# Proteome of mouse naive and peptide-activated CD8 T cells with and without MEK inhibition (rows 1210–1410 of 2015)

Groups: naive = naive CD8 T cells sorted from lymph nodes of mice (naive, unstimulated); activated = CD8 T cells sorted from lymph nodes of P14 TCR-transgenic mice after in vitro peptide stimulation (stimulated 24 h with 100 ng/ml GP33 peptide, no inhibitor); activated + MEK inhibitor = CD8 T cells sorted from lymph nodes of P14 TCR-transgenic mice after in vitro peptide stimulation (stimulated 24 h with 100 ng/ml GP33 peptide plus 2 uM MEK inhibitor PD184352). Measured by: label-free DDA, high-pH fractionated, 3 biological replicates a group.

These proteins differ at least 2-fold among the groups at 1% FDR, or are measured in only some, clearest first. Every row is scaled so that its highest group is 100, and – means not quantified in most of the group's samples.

| symbol | protein | naive | activated | activated + MEK inhibitor |
| --- | --- | --- | --- | --- |
| Vdac1 | Non-selective voltage-gated ion channel VDAC1 | 47 | 89 | 100 |
| Suox | Sulfite oxidase, mitochondrial | 100 | 36 | 47 |
| Ide | Insulin-degrading enzyme | 44 | 94 | 100 |
| Sh3bgrl3 | SH3 domain-binding glutamic acid-rich-like protein 3 | 100 | 29 | 32 |
| Klf16 | Krueppel-like factor 16 | – | 32 | 100 |
| Nisch | Nischarin | 38 | 100 | 95 |
| Kars1 | Lysine--tRNA ligase | 48 | 100 | 94 |
| Gtf3c1 | General transcription factor 3C polypeptide 1 | 100 | 54 | 41 |
| Eef2 | Elongation factor 2 | 44 | 100 | 93 |
| Erp29 | Endoplasmic reticulum resident protein 29 | 37 | 96 | 100 |
| Helz2 | 3'-5' exoribonuclease HELZ2 | 41 | 79 | 100 |
| Vma22 | Vacuolar ATPase assembly protein VMA22 | 27 | 100 | 76 |
| Scyl1 | N-terminal kinase-like protein | 42 | 100 | 86 |
| Ubr2 | E3 ubiquitin-protein ligase UBR2 | 100 | 42 | 42 |
| Adam10 | Disintegrin and metalloproteinase domain-containing protein 10 | 43 | 68 | 100 |
| Noa1 | Nitric oxide-associated protein 1 | 40 | 91 | 100 |
| Rab8a | Ras-related protein Rab-8A | 100 | 44 | 46 |
| Pms1 | PMS1 homolog 1, mismatch repair system component | 34 | 100 | 89 |
| Cwc22 | Pre-mRNA-splicing factor CWC22 homolog | 100 | 54 | 46 |
| Wdr20 | WD repeat-containing protein 20 | – | 100 | 36 |
| Nop53 | Ribosome biogenesis protein NOP53 | 41 | 100 | 77 |
| Cpne1 | Copine-1 | 100 | 47 | 46 |
| Slc9a9 | Sodium/hydrogen exchanger 9 | 100 | 29 | – |
| Malt1 | Mucosa-associated lymphoid tissue lymphoma translocation protein 1 homolog | 46 | 100 | 41 |
| Mrpl39 | Large ribosomal subunit protein mL39 | 43 | 99 | 100 |
| Sirt7 | NAD-dependent protein deacetylase sirtuin-7 | 100 | 43 | 39 |
| Prkch | Protein kinase C eta type | 100 | 45 | 40 |
| Nup37 | Nucleoporin Nup37 | 40 | 100 | 76 |
| Wrnip1 | ATPase WRNIP1 | 40 | 100 | 88 |
| Polr2h | DNA-directed RNA polymerases I, II, and III subunit RPABC3 | 100 | 38 | 30 |
| Zfx | Zinc finger X-chromosomal protein | 100 | 47 | 37 |
| Prpf6 | Pre-mRNA-processing factor 6 | 100 | 48 | 46 |
| Slc30a5 | Proton-coupled zinc antiporter SLC30A5 | 100 | 33 | 44 |
| Prmt5 | Protein arginine N-methyltransferase 5 | 47 | 100 | 74 |
| Poc1b | POC1 centriolar protein homolog B | 100 | 35 | 31 |
| Men1 | Menin | 100 | 36 | 38 |
| Trap1 | Heat shock protein 75 kDa, mitochondrial | 46 | 85 | 100 |
| Psmd13 | 26S proteasome non-ATPase regulatory subunit 13 | 41 | 100 | 98 |
| Gnai3 | Guanine nucleotide-binding protein G(i) subunit alpha-3 | 100 | 51 | 34 |
| Asph | Aspartyl/asparaginyl beta-hydroxylase | – | 100 | 32 |
| Tia1 | Cytotoxic granule associated RNA binding protein TIA1 | 100 | 41 | 51 |
| Tfam | Transcription factor A, mitochondrial | 100 | 31 | 47 |
| Psmd1 | 26S proteasome non-ATPase regulatory subunit 1 | 48 | 99 | 100 |
| Sema4d | Semaphorin-4D | 100 | 40 | 44 |
| Cnot1 | CCR4-NOT transcription complex subunit 1 | 45 | 100 | 94 |
| Anxa5 | Annexin A5 | 100 | 41 | 55 |
| Pxk | PX domain-containing protein kinase-like protein | 100 | 31 | 37 |
| Galnt3 | Polypeptide N-acetylgalactosaminyltransferase 3 | – | 100 | 33 |
| Top2b | DNA topoisomerase 2-beta | 100 | 44 | 57 |
| Smap1 | Stromal membrane-associated protein 1 | 100 | 42 | 42 |
| Top3b | DNA topoisomerase 3-beta-1 | 46 | 100 | 88 |
| Lyar | Cell growth-regulating nucleolar protein | 36 | 100 | 76 |
| Gimap8 | GTPase IMAP family member 8 | 100 | 45 | 61 |
| Trac | T-cell receptor alpha chain constant | 100 | 44 | 41 |
| Trmt61a | tRNA (adenine(58)-N(1))-methyltransferase catalytic subunit TRMT61A | 33 | 100 | 55 |
| Acot9 | Acyl-coenzyme A thioesterase 9, mitochondrial | 100 | 44 | 54 |
| Orc2 | Origin recognition complex subunit 2 | 36 | 100 | 91 |
| rp9 | Retinitis pigmentosa 9 protein homolog | 100 | 39 | 32 |
| Dnajc11 | DnaJ homolog subfamily C member 11 | 40 | 100 | 71 |
| Q6PIU9 | Uncharacterized protein FLJ45252 homolog | 100 | 28 | 51 |
| Cxxc1 | CXXC-type zinc finger protein 1 | 100 | 41 | 40 |
| Pdlim2 | PDZ and LIM domain protein 2 | 100 | 41 | 43 |
| Acap1 | Arf-GAP with coiled-coil, ANK repeat and PH domain-containing protein 1 | 100 | 54 | 49 |
| Itga5 | Integrin alpha-5 | – | 100 | 37 |
| Tcp1 | T-complex protein 1 subunit alpha | 47 | 100 | 80 |
| Tmem115 | Transmembrane protein 115 | 100 | 45 | 38 |
| Metap1 | Methionine aminopeptidase 1 | 38 | 100 | 61 |
| Gstp1/Gstp2 | Glutathione S-transferase P 1 | 100 | 47 | 45 |
| Golgb1 | Golgin B1 | 31 | 90 | 100 |
| Dock11 | Dedicator of cytokinesis protein 11 | 100 | 45 | 50 |
| Atg3 | Ubiquitin-like-conjugating enzyme ATG3 | 32 | 93 | 100 |
| Lgals9 | Galectin-9 | 100 | 42 | 47 |
| Il4r | Interleukin-4 receptor subunit alpha | – | 100 | 40 |
| Zcchc8 | Zinc finger CCHC domain-containing protein 8 | 40 | 88 | 100 |
| Tmed9 | Transmembrane emp24 domain-containing protein 9 | 40 | 87 | 100 |
| Sf3b1 | Splicing factor 3B subunit 1 | 100 | 52 | 41 |
| Slamf7 | SLAM family member 7 | – | 100 | 39 |
| Ttc4 | Tetratricopeptide repeat protein 4 | 35 | 100 | 76 |
| Arfgap1 | ADP-ribosylation factor GTPase-activating protein 1 | 35 | 100 | 98 |
| Sinhcaf | SIN3-HDAC complex-associated factor | 40 | 100 | 38 |
| Vars2 | Valine--tRNA ligase, mitochondrial | 100 | 41 | 52 |
| Rpsa | Small ribosomal subunit protein uS2 | 41 | 88 | 100 |
| Slc7a5 | Large neutral amino acids transporter small subunit 1 | 42 | 100 | 35 |
| Pin4 | Peptidyl-prolyl cis-trans isomerase NIMA-interacting 4 | 36 | 60 | 100 |
| Rtn3 | Reticulon-3 | 45 | 85 | 100 |
| Nle1 | Notchless protein homolog 1 | 33 | 100 | 68 |
| Map2k4 | Dual specificity mitogen-activated protein kinase kinase 4 | 40 | 95 | 100 |
| Lap3 | Cytosol aminopeptidase | 47 | 100 | 81 |
| Inpp1 | Inositol polyphosphate 1-phosphatase | 100 | 29 | 42 |
| Dicer1 | Endoribonuclease Dicer | 31 | 100 | 91 |
| Akt2 | RAC-beta serine/threonine-protein kinase | 100 | 51 | 38 |
| Arrb1 | Beta-arrestin-1 | 100 | 38 | 49 |
| Engase | Cytosolic endo-beta-N-acetylglucosaminidase | 100 | 67 | 40 |
| Exosc4 | Exosome complex component RRP41 | 100 | 74 | 32 |
| Znf865 | Zinc finger protein 865 | 100 | 37 | 39 |
| Bod1l | Biorientation of chromosomes in cell division protein 1-like 1 | 100 | 46 | 46 |
| Ddx17 | Probable ATP-dependent RNA helicase DDX17 | 100 | 46 | 43 |
| Actr10 | Actin-related protein 10 | 39 | 84 | 100 |
| Eipr1 | EARP and GARP complex-interacting protein 1 | 100 | 40 | 53 |
| Nif3l1 | NIF3-like protein 1 | 100 | 50 | 35 |
| Tmem33 | Transmembrane protein 33 | 100 | 41 | – |
| Mrps10 | Small ribosomal subunit protein uS10m | 31 | 74 | 100 |
| Map2k3 | Dual specificity mitogen-activated protein kinase kinase 3 | 35 | 100 | 58 |
| Sptan1 | Spectrin alpha chain, non-erythrocytic 1 | 100 | 46 | 66 |
| Hdlbp | Vigilin | 48 | 97 | 100 |
| Psma5 | Proteasome subunit alpha type-5 | 49 | 90 | 100 |
| Fam50a | Protein FAM50A | 44 | 72 | 100 |
| Mtnd1 | NADH-ubiquinone oxidoreductase chain 1 | 100 | 31 | 43 |
| Man1a2 | Mannosyl-oligosaccharide 1,2-alpha-mannosidase IB | 32 | 99 | 100 |
| Eif3k | Eukaryotic translation initiation factor 3 subunit K | 43 | 97 | 100 |
| Gatd3 | Glutamine amidotransferase-like class 1 domain-containing protein 3, mitochondrial | 100 | 42 | 45 |
| Cmpk2 | UMP-CMP kinase 2, mitochondrial | 100 | 41 | 44 |
| Gpatch4 | G patch domain-containing protein 4 | 40 | 100 | 69 |
| Atp11b | Phospholipid-transporting ATPase IF | 100 | 48 | 39 |
| Txk | Tyrosine-protein kinase TXK | 100 | 30 | 43 |
| Ssb | Lupus La protein homolog | 100 | 47 | 51 |
| Mtif2 | Translation initiation factor IF-2, mitochondrial | 100 | 43 | 49 |
| Shfl | Shiftless antiviral inhibitor of ribosomal frameshifting protein homolog | 100 | 33 | 35 |
| Nudcd1 | NudC domain-containing protein 1 | 47 | 100 | 92 |
| Txlna | Alpha-taxilin | 33 | 100 | 95 |
| Etfb | Electron transfer flavoprotein subunit beta | 100 | 51 | 47 |
| Plekha2 | Pleckstrin homology domain-containing family A member 2 | 40 | 94 | 100 |
| Htatsf1 | 17S U2 SnRNP complex component HTATSF1 | 100 | 41 | 50 |
| Tbl3 | Transducin beta-like protein 3 | 45 | 100 | 67 |
| Lemd2 | LEM domain-containing protein 2 | 100 | 41 | 35 |
| Akap8 | A-kinase anchor protein 8 | 100 | 49 | 47 |
| Cwf19l2 | CWF19-like protein 2 | 100 | 44 | 59 |
| Trpv2 | Transient receptor potential cation channel subfamily V member 2 | 100 | 36 | 41 |
| Gmfb | Glia maturation factor beta | 100 | 41 | 41 |
| Apex1 | DNA repair nuclease/redox regulator APEX1 | 100 | 51 | 46 |
| Cebpz | CCAAT/enhancer-binding protein zeta | 44 | 100 | 84 |
| Mcm7 | DNA replication licensing factor MCM7 | 47 | 100 | 92 |
| Cd69 | Early activation antigen CD69 | – | 100 | 38 |
| Dbnl | Drebrin-like protein | 100 | 48 | 56 |
| Sart3 | Spliceosome associated factor 3, U4/U6 recycling protein | 100 | 44 | 45 |
| Lrrc47 | Leucine-rich repeat-containing protein 47 | 100 | 52 | 40 |
| Ric8a | Chaperone Ric-8A | 100 | 49 | 45 |
| Scly | Selenocysteine lyase | 100 | 45 | 44 |
| Gbp3 | Guanylate-binding protein 3 | 39 | 63 | 100 |
| Nsrp1 | Nuclear speckle splicing regulatory protein 1 | 100 | 40 | 54 |
| Myo1e | Unconventional myosin-Ie | – | 36 | 100 |
| Osbpl7 | Oxysterol-binding protein | 100 | 40 | 42 |
| Snx1 | Sorting nexin-1 | 48 | 96 | 100 |
| Sar1a | Small COPII coat GTPase SAR1A | 34 | 60 | 100 |
| Irf2 | Interferon regulatory factor 2 | 100 | 37 | 64 |
| Dlg1 | Disks large homolog 1 | 30 | 100 | 85 |
| Fnbp1 | Formin-binding protein 1 | 100 | 45 | 54 |
| Filip1l | Filamin A-interacting protein 1-like | 94 | 36 | 100 |
| Sh3kbp1 | SH3 domain-containing kinase-binding protein 1 | 100 | 47 | 63 |
| Spr | Sepiapterin reductase | 41 | 100 | 77 |
| Ppp3r1 | Calcineurin subunit B type 1 | 100 | 40 | 36 |
| Tnip1 | TNFAIP3-interacting protein 1 | 41 | 89 | 100 |
| Hprt1 | Hypoxanthine-guanine phosphoribosyltransferase | 49 | 94 | 100 |
| Sptbn1 | Spectrin beta chain, non-erythrocytic 1 | 100 | 49 | 76 |
| Ifrd2 | Interferon-related developmental regulator 2 | 73 | 100 | 32 |
| Rcn1 | Reticulocalbin-1 | 100 | 29 | 47 |
| Dph2 | 2-(3-amino-3-carboxypropyl)histidine synthase subunit 2 | 29 | 100 | 45 |
| Sumo1 | Small ubiquitin-related modifier 1 | 100 | 43 | 51 |
| Gtf3c4 | General transcription factor 3C polypeptide 4 | 100 | 49 | 47 |
| Sdhb | Succinate dehydrogenase [ubiquinone] iron-sulfur subunit, mitochondrial | 41 | 83 | 100 |
| Rab27a | Ras-related protein Rab-27A | 43 | 98 | 100 |
| Brd4 | Bromodomain-containing protein 4 | 100 | 47 | 49 |
| Naga | Alpha-N-acetylgalactosaminidase | 100 | 42 | 68 |
| Csnk2a1 | Casein kinase II subunit alpha | 45 | 100 | 92 |
| Dennd3 | DENN domain-containing protein 3 | – | 100 | 38 |
| Rac2 | Ras-related C3 botulinum toxin substrate 2 | 100 | 40 | 49 |
| Kansl1 | KAT8 regulatory NSL complex subunit 1 | 34 | 47 | 100 |
| Slc2a1 | Solute carrier family 2, facilitated glucose transporter member 1 | – | 100 | 44 |
| Heatr1 | HEAT repeat-containing protein 1 | 48 | 100 | 70 |
| Mtarc2 | Mitochondrial amidoxime reducing component 2 | 100 | 37 | 39 |
| Zpr1 | Zinc finger protein ZPR1 | 47 | 100 | 91 |
| Gtf2h2 | General transcription factor IIH subunit 2 | 33 | 100 | 54 |
| Rps6ka3 | Ribosomal protein S6 kinase alpha-3 | 100 | 48 | 66 |
| Actr5 | Actin-related protein 5 | 36 | 94 | 100 |
| Smap | Small acidic protein | 100 | 36 | 45 |
| Pik3c3 | Phosphatidylinositol 3-kinase catalytic subunit type 3 | 45 | 69 | 100 |
| Cct4 | T-complex protein 1 subunit delta | 43 | 100 | 92 |
| Ccdc12 | Coiled-coil domain-containing protein 12 | 100 | 39 | 43 |
| Aamp | Angio-associated migratory cell protein | 42 | 94 | 100 |
| Git2 | ARF GTPase-activating protein GIT2 | 100 | 49 | 43 |
| Rptor | Regulatory-associated protein of mTOR | 38 | 100 | 85 |
| Rrp1 | Ribosomal RNA processing protein 1 homolog A | 44 | 100 | 83 |
| Traf3ip3 | TRAF3-interacting JNK-activating modulator | 100 | 46 | 56 |
| Ctsz | Cathepsin Z | 46 | 100 | 65 |
| Psmd9 | 26S proteasome non-ATPase regulatory subunit 9 | 42 | 97 | 100 |
| Grk6 | G protein-coupled receptor kinase 6 | 100 | 47 | 48 |
| Drg1 | Developmentally-regulated GTP-binding protein 1 | 46 | 100 | 74 |
| Nol7 | U3 small nucleolar RNA-associated protein NOL7 | 46 | 100 | 92 |
| Rars1 | Arginine--tRNA ligase, cytoplasmic | 44 | 100 | 76 |
| Gatad2a | Transcriptional repressor p66 alpha | 34 | 77 | 100 |
| Pycr3 | Pyrroline-5-carboxylate reductase 3 | 45 | 100 | 90 |
| Tbc1d2b | TBC1 domain family member 2B | – | 42 | 100 |
| Fam234a | Protein FAM234A | 100 | 29 | 42 |
| Abhd15 | Protein ABHD15 | 100 | 36 | – |
| Cdkn2aip | CDKN2A-interacting protein | 100 | 42 | 46 |
| Oxnad1 | Oxidoreductase NAD-binding domain-containing protein 1 | 40 | 100 | 67 |
| Wdr3 | WD repeat-containing protein 3 | 47 | 100 | 83 |
| Rmdn1 | Regulator of microtubule dynamics protein 1 | 41 | 89 | 100 |
| Slc39a14 | Metal cation symporter ZIP14 | – | 100 | 39 |
| Gnai2 | Guanine nucleotide-binding protein G(i) subunit alpha-2 | 100 | 45 | 47 |
| Acat2 | Acetyl-CoA acetyltransferase, cytosolic | 36 | 88 | 100 |